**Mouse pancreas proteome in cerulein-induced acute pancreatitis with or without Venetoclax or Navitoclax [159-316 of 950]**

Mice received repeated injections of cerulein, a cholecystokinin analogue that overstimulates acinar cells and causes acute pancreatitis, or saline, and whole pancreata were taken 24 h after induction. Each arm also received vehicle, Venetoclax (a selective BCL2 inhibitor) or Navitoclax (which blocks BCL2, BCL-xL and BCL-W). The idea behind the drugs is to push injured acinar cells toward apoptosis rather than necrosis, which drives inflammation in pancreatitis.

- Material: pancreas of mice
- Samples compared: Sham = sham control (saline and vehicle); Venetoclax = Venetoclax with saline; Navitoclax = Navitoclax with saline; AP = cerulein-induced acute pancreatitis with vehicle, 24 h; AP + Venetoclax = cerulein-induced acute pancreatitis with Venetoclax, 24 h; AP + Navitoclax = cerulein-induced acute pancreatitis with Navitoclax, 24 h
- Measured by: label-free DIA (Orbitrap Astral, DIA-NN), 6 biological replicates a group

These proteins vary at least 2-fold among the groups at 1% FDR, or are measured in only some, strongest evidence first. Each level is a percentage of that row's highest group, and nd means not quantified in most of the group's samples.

| gene name | protein name | Sham | Venetoclax | Navitoclax | AP | AP + Venetoclax | AP + Navitoclax |
| --- | --- | --- | --- | --- | --- | --- | --- |
| Tnk1 | Non-receptor tyrosine-protein kinase TNK1 | 39 | 36 | 44 | 77 | 82 | 100 |
| Dnase2 | Deoxyribonuclease-2-alpha | 34 | 42 | 59 | 68 | 100 | 94 |
| Serpinf2 | Alpha-2-antiplasmin | 20 | 36 | 61 | 60 | 72 | 100 |
| Gclc | Glutamate--cysteine ligase catalytic subunit | 36 | 37 | 42 | 100 | 77 | 93 |
| Nck2 | Cytoplasmic protein NCK2 | 47 | 48 | 47 | 87 | 99 | 100 |
| Ifi207 | Interferon activated gene 207 | 20 | 48 | 71 | 63 | 96 | 100 |
| Mpeg1 | Macrophage-expressed gene 1 protein | 16 | 25 | 54 | 78 | 100 | 98 |
| S100a4 | Protein S100-A4 | 13 | 39 | 76 | 77 | 100 | 89 |
| Serpina1b | Alpha-1-antitrypsin 1-2 | 24 | 34 | 50 | 71 | 74 | 100 |
| Apoh | Beta-2-glycoprotein 1 | 23 | 32 | 45 | 61 | 72 | 100 |
| Pbxip1 | Pre-B-cell leukemia transcription factor-interacting protein 1 | 34 | 44 | 51 | 79 | 100 | 89 |
| Lamb3 | Laminin subunit beta-3 | 32 | 36 | 38 | 77 | 95 | 100 |
| Slc38a2 | Sodium-coupled neutral amino acid symporter 2 | 100 | 97 | 81 | 43 | 34 | 39 |
| Serpina3m | Serine protease inhibitor A3M | 23 | 32 | 50 | 63 | 69 | 100 |
| Myo1f | Unconventional myosin-If | 21 | 40 | 57 | 69 | 90 | 100 |
| Cfb | Complement factor B | 22 | 44 | 66 | 63 | 74 | 100 |
| Irf9 | Interferon regulatory factor 9 | 19 | 43 | 59 | 54 | 100 | 64 |
| Nfatc1 | Nuclear factor of activated T-cells, cytoplasmic 1 | 45 | 48 | 48 | 83 | 89 | 100 |
| Apom | Apolipoprotein M | 25 | 33 | 46 | 86 | 48 | 100 |
| Azgp1 | Zinc-alpha-2-glycoprotein | 24 | 34 | 46 | 75 | 56 | 100 |
| Ddhd2 | Triacylglycerol hydrolase DDHD2 | 100 | 99 | 89 | 54 | 52 | 46 |
| Hmgcs1 | Hydroxymethylglutaryl-CoA synthase, cytoplasmic | 25 | 27 | 44 | 65 | 66 | 100 |
| Qsox1 | Sulfhydryl oxidase 1 | 36 | 42 | 46 | 79 | 80 | 100 |
| Kng1 | Kininogen-1 | 22 | 37 | 69 | 66 | 78 | 100 |
| Msr1 | Macrophage scavenger receptor types I and II | 14 | 36 | 76 | 44 | 84 | 100 |
| Apod | Apolipoprotein D | 23 | 42 | 62 | 72 | 90 | 100 |
| Ncf4 | Neutrophil cytosol factor 4 | 16 | 40 | 65 | 52 | 91 | 100 |
| Kit | Mast/stem cell growth factor receptor Kit | 100 | 90 | 77 | nd | 29 | 37 |
| Ecm1 | Extracellular matrix protein 1 | 22 | 35 | 45 | 54 | 75 | 100 |
| Rela | Transcription factor p65 | 49 | 57 | 68 | 89 | 100 | 95 |
| C5ar1 | C5a anaphylatoxin chemotactic receptor 1 | 16 | 36 | 63 | 29 | 67 | 100 |
| Myo15b | Myosin XVB | 62 | 75 | 100 | 32 | 37 | 37 |
| Ear6 | Ear6 protein | 6 | 40 | 60 | 100 | 67 | 50 |
| Reg3a | Regenerating islet-derived protein 3-alpha | 9 | 69 | 99 | 28 | 100 | 71 |
| Oas1a | 2'-5'-oligoadenylate synthase 1A | 14 | 46 | 70 | 33 | 100 | 63 |
| Serpina1a | Alpha-1-antitrypsin 1-1 | 25 | 39 | 57 | 73 | 71 | 100 |
| 2200002D01Rik | RIKEN cDNA 2200002D01 gene | 16 | 24 | 31 | 63 | 100 | 88 |
| Serpina1d | Alpha-1-antitrypsin 1-4 | 26 | 40 | 57 | 72 | 71 | 100 |
| Retnlg | Resistin-like gamma | 10 | 37 | 42 | 27 | 72 | 100 |
| Cckar | Cholecystokinin receptor type A | 100 | 98 | 84 | 53 | 38 | 41 |
| Pigr | Polymeric immunoglobulin receptor | 18 | 37 | 100 | 27 | 30 | 23 |
| Cfhr4 | Complement factor H-related 4 | 23 | 38 | 46 | 54 | 67 | 100 |
| Fetub | Fetuin-B | 24 | 32 | 56 | 70 | 67 | 100 |
| Dnmt1 | DNA (cytosine-5)-methyltransferase 1 | 27 | 40 | 59 | 61 | 88 | 100 |
| Hmgcs2 | Hydroxymethylglutaryl-CoA synthase, mitochondrial | 20 | 20 | 37 | 60 | 96 | 100 |
| Mcrip2 | MAPK regulated corepressor interacting protein 2 | 100 | 86 | 79 | 45 | 40 | 33 |
| Stmn1 | Stathmin | 24 | 37 | 73 | 59 | 85 | 100 |
| Ifitm3 | Interferon-induced transmembrane protein 3 | 25 | 49 | 58 | 70 | 100 | 65 |
| Mcl1 | Induced myeloid leukemia cell differentiation protein Mcl-1 homolog | 31 | 50 | 51 | 48 | 66 | 100 |
| Rtkn | Rhotekin | 46 | 48 | 43 | 87 | 100 | 100 |
| Ahsg | Alpha-2-HS-glycoprotein | 25 | 35 | 50 | 73 | 61 | 100 |
| Cgnl1 | Cingulin-like protein 1 | 100 | 98 | 87 | 59 | 45 | 47 |
| Fcgr1 | High affinity immunoglobulin gamma Fc receptor I | 13 | 43 | 55 | 26 | 100 | 69 |
| Prom2 | Prominin-2 | 100 | 84 | 67 | 45 | 32 | 35 |
| Glipr2 | Golgi-associated plant pathogenesis-related protein 1 | 22 | 45 | 70 | 75 | 97 | 100 |
| Coro1a | Coronin-1A | 14 | 41 | 66 | 100 | 83 | 81 |
| Proc | Vitamin K-dependent protein C | 26 | 36 | 52 | 66 | 67 | 100 |
| Zbtb21 | Zinc finger and BTB domain containing 21 | 38 | 25 | 38 | 86 | 94 | 100 |
| Parp14 | Protein mono-ADP-ribosyltransferase PARP14 | 23 | 39 | 47 | 47 | 100 | 62 |
| Cpn2 | Carboxypeptidase N subunit 2 | 22 | 40 | 61 | 69 | 71 | 100 |
| Abhd2 | Monoacylglycerol lipase ABHD2 | 47 | 36 | nd | 100 | 59 | 29 |
| Slc7a2 | Cationic amino acid transporter 2 | 100 | 85 | 58 | 53 | 33 | 39 |
| Reg3b | Regenerating islet-derived protein 3-beta | 15 | 47 | 67 | 37 | 100 | 85 |
| Ficd | Protein adenylyltransferase FICD | 100 | 85 | 78 | 52 | 44 | 39 |
| Prxl2c | Peroxiredoxin-like 2C | 36 | 41 | 50 | 60 | 87 | 100 |
| Ptx3 | Pentraxin-related protein PTX3 | nd | 16 | 22 | 35 | 88 | 100 |
| Col7a1 | Collagen alpha-1(VII) chain | 46 | 48 | 43 | 87 | 100 | 96 |
| Tmc5 | Transmembrane channel-like protein 5 | 34 | 38 | 54 | 91 | 100 | 93 |
| Homer2 | Homer protein homolog 2 | 100 | 97 | 82 | 51 | 49 | 45 |
| Acsl4 | Long-chain-fatty-acid--CoA ligase 4 | 47 | 53 | 57 | 78 | 89 | 100 |
| Coq8b | Atypical kinase COQ8B, mitochondrial | 42 | 46 | 43 | 100 | 65 | 97 |
| Slc26a6 | Solute carrier family 26 member 6 | 100 | 89 | 48 | 41 | 39 | 34 |
| Bcl10 | B-cell lymphoma/leukemia 10 | 40 | 43 | 54 | 85 | 100 | 91 |
| Hook1 | Protein Hook homolog 1 | 100 | 93 | 76 | 47 | 47 | 44 |
| Trafd1 | TRAF-type zinc finger domain-containing protein 1 | 35 | 44 | 57 | 66 | 100 | 75 |
| Ncf1 | Neutrophil cytosol factor 1 | 17 | 43 | 64 | 54 | 85 | 100 |
| Ampd3 | AMP deaminase 3 | 30 | 41 | 64 | 55 | 91 | 100 |
| Sh3pxd2b | SH3 and PX domain-containing protein 2B | 30 | 42 | 52 | 56 | 78 | 100 |
| Serpinc1 | Antithrombin-III | 30 | 42 | 55 | 76 | 78 | 100 |
| C7 | Complement component C7 | 24 | 40 | 57 | 58 | 69 | 100 |
| Sesn2 | Sestrin-2 | 37 | 39 | 35 | 79 | 100 | 92 |
| Mknk1 | MAP kinase-interacting serine/threonine-protein kinase 1 | 100 | 93 | 87 | 54 | 50 | 48 |
| Krt8 | Keratin, type II cytoskeletal 8 | 45 | 49 | 49 | 99 | 100 | 97 |
| Sema3c | Semaphorin-3C | 43 | 49 | 46 | 100 | 97 | 96 |
| Agps | Alkyldihydroxyacetonephosphate synthase, peroxisomal | 32 | 46 | 56 | 66 | 91 | 100 |
| Gas7 | Growth arrest-specific protein 7 | 27 | 57 | 86 | 62 | 100 | 93 |
| Rap1gap | Rap1 GTPase-activating protein 1 | 100 | 81 | 61 | 43 | 35 | 35 |
| Capg | Macrophage-capping protein | 29 | 46 | 75 | 83 | 97 | 100 |
| Lgals8 | Galectin-8 | 40 | 45 | 56 | 71 | 100 | 91 |
| Ifi204 | Interferon-activable protein 204 | 23 | 47 | 69 | 57 | 100 | 86 |
| Map3k6 | Mitogen-activated protein kinase kinase kinase 6 | 34 | 32 | 42 | 88 | 98 | 100 |
| Slc38a3 | Sodium-coupled neutral amino acid transporter 3 | 100 | 98 | 92 | 61 | 45 | 42 |
| Slc39a5 | Zinc transporter ZIP5 | 100 | 100 | 70 | 37 | 29 | 31 |
| Chka | Choline kinase alpha | 41 | 45 | 33 | 82 | 71 | 100 |
| Mvp | Major vault protein | 42 | 50 | 61 | 97 | 100 | 97 |
| Fstl1 | Follistatin-related protein 1 | 18 | 38 | 86 | 53 | 98 | 100 |
| Nmi | N-myc-interactor | 23 | 50 | 63 | 68 | 100 | 62 |
| Masp1 | Mannan-binding lectin serine protease 1 | 27 | 36 | 52 | 66 | 79 | 100 |
| Lgals3bp | Galectin-3-binding protein | 21 | 56 | 77 | 37 | 100 | 43 |
| Ctsb | Cathepsin B | 43 | 53 | 65 | 82 | 100 | 86 |
| Rbpjl | Recombining binding protein suppressor of hairless-like protein | 100 | 90 | 70 | 53 | 50 | 48 |
| Vcan | Versican core protein | 26 | 39 | 69 | 45 | 94 | 100 |
| Ctss | Cathepsin S | 20 | 44 | 80 | 84 | 100 | 73 |
| Tmem263 | Transmembrane protein 263 | 100 | 87 | 78 | 48 | 42 | 41 |
| Hat1 | Histone acetyltransferase type B catalytic subunit | 30 | 36 | 51 | 64 | 100 | 91 |
| A1cf | APOBEC1 complementation factor | 100 | 85 | 70 | 48 | 43 | 42 |
| Hmgb2 | High mobility group protein B2 | 23 | 47 | 73 | 96 | 95 | 100 |
| Pon1 | Serum paraoxonase/arylesterase 1 | 26 | 39 | 55 | 81 | 89 | 100 |
| Pitpnc1 | Cytoplasmic phosphatidylinositol transfer protein 1 | 45 | 44 | 51 | 81 | 100 | 93 |
| Mafg | Transcription factor MafG | 40 | 45 | 52 | 71 | 84 | 100 |
| H2-K1 | H-2 class I histocompatibility antigen, K-B alpha chain | 28 | 39 | 51 | 83 | 100 | 67 |
| Procr | Endothelial protein C receptor | 29 | 40 | 39 | 75 | 67 | 100 |
| Arhgef26 | Rho guanine nucleotide exchange factor 26 | 82 | 84 | 100 | 55 | 47 | 44 |
| Rnf213 | E3 ubiquitin-protein ligase RNF213 | 21 | 51 | 65 | 40 | 100 | 67 |
| Myrip | Rab effector MyRIP | 100 | 98 | 73 | 47 | 41 | 40 |
| Prss3 | trypsin | 25 | 24 | 20 | 83 | 100 | 48 |
| Apoc4 | Apolipoprotein C-IV | 18 | 26 | 42 | 57 | 59 | 100 |
| Gsn | Gelsolin | 43 | 49 | 57 | 74 | 91 | 100 |
| Calcoco1 | Calcium-binding and coiled-coil domain-containing protein 1 | 46 | 55 | 51 | 95 | 100 | 90 |
| Anxa3 | Annexin A3 | 44 | 52 | 59 | 86 | 99 | 100 |
| Ifit3 | Interferon-induced protein with tetratricopeptide repeats 3 | 21 | 60 | 63 | 41 | 100 | 30 |
| Fmnl1 | Formin-like protein 1 | 20 | 47 | 67 | 100 | 85 | 93 |
| P33monox | Putative monooxygenase p33MONOX | 100 | 91 | 80 | 56 | 53 | 41 |
| Lsp1 | Lymphocyte-specific protein 1 | 14 | 43 | 61 | 100 | 83 | 76 |
| Cep170 | Centrosomal protein of 170 kDa | 39 | 48 | 69 | 75 | 97 | 100 |
| Pcolce | Procollagen C-endopeptidase enhancer 1 | 29 | 51 | 82 | 57 | 100 | 98 |
| Cd68 | Macrosialin | 20 | 43 | 97 | 57 | 100 | 93 |
| Tf | Serotransferrin | 30 | 45 | 65 | 71 | 82 | 100 |
| Tsga10ip | Testis specific 10 interacting protein | 100 | 84 | 79 | 52 | 47 | 34 |
| Impdh1 | Inosine-5'-monophosphate dehydrogenase 1 | 100 | 86 | 64 | 47 | 38 | 41 |
| Itm2c | Integral membrane protein 2C | 42 | 47 | 55 | 74 | 100 | 89 |
| Plek | Pleckstrin | 24 | 52 | 65 | 99 | 88 | 100 |
| Gfpt2 | Glutamine--fructose-6-phosphate aminotransferase [isomerizing] 2 | 25 | 56 | 90 | 51 | 79 | 100 |
| Gata4 | Transcription factor GATA-4 | 98 | 100 | 72 | 48 | 45 | 40 |
| Cd63 | CD63 antigen | 46 | 55 | 44 | 84 | 100 | 89 |
| Smoc1 | SPARC-related modular calcium-binding protein 1 | 39 | 45 | 44 | 100 | 91 | 83 |
| Arhgdib | Rho GDP-dissociation inhibitor 2 | 19 | 56 | 81 | 100 | 94 | 99 |
| Kcnab2 | Voltage-gated potassium channel subunit beta-2 | 22 | 33 | 73 | 87 | 91 | 100 |
| Cadm4 | Cell adhesion molecule 4 | 100 | 86 | 84 | 59 | 41 | 44 |
| Ighg2c | Immunoglobulin heavy constant gamma 2C | 15 | 23 | 21 | 35 | 100 | 98 |
| Itgb6 | Integrin beta-6 | 36 | 41 | 32 | 60 | 95 | 100 |
| Txndc11 | Thioredoxin domain-containing protein 11 | 100 | 88 | 67 | 51 | 48 | 49 |
| Agr2 | Anterior gradient protein 2 homolog | 100 | 66 | 80 | 40 | 19 | 16 |
| Igfbp7 | Insulin-like growth factor-binding protein 7 | 38 | 55 | 66 | 76 | 92 | 100 |
| Sqstm1 | Sequestosome-1 | 34 | 38 | 36 | 64 | 86 | 100 |
| Ppfibp1 | Liprin-beta-1 | 50 | 53 | 63 | 83 | 96 | 100 |
| Cfp | Properdin | 26 | 43 | 71 | 55 | 94 | 100 |
| Twf2 | Twinfilin-2 | 29 | 49 | 69 | 95 | 91 | 100 |
| Lcat | Phosphatidylcholine-sterol acyltransferase | 27 | 55 | 48 | 57 | 93 | 100 |
| Tgfbi | Transforming growth factor-beta-induced protein ig-h3 | 28 | 46 | 71 | 62 | 98 | 100 |
| Mcfd2 | Multiple coagulation factor deficiency protein 2 homolog | 100 | 90 | 79 | 46 | 49 | 41 |
| Edem2 | ER degradation-enhancing alpha-mannosidase-like protein 2 | 100 | 93 | 77 | 58 | 49 | 51 |
| Fbxo30 | F-box only protein 30 | 53 | 56 | 46 | 98 | 94 | 100 |
| Pcmtd1 | Protein-L-isoaspartate O-methyltransferase domain-containing protein 1 | 100 | 84 | 85 | 57 | 43 | 44 |
| Cracr2a | EF-hand calcium-binding domain-containing protein 4B | 100 | 94 | 74 | 50 | 50 | 48 |
| Sema7a | Semaphorin-7A | 50 | 50 | 36 | 82 | 93 | 100 |
| Sparc | SPARC | 23 | 51 | 90 | 53 | 93 | 100 |
| Nfkb2 | Nuclear factor NF-kappa-B p100 subunit | 35 | 46 | 71 | 76 | 100 | 92 |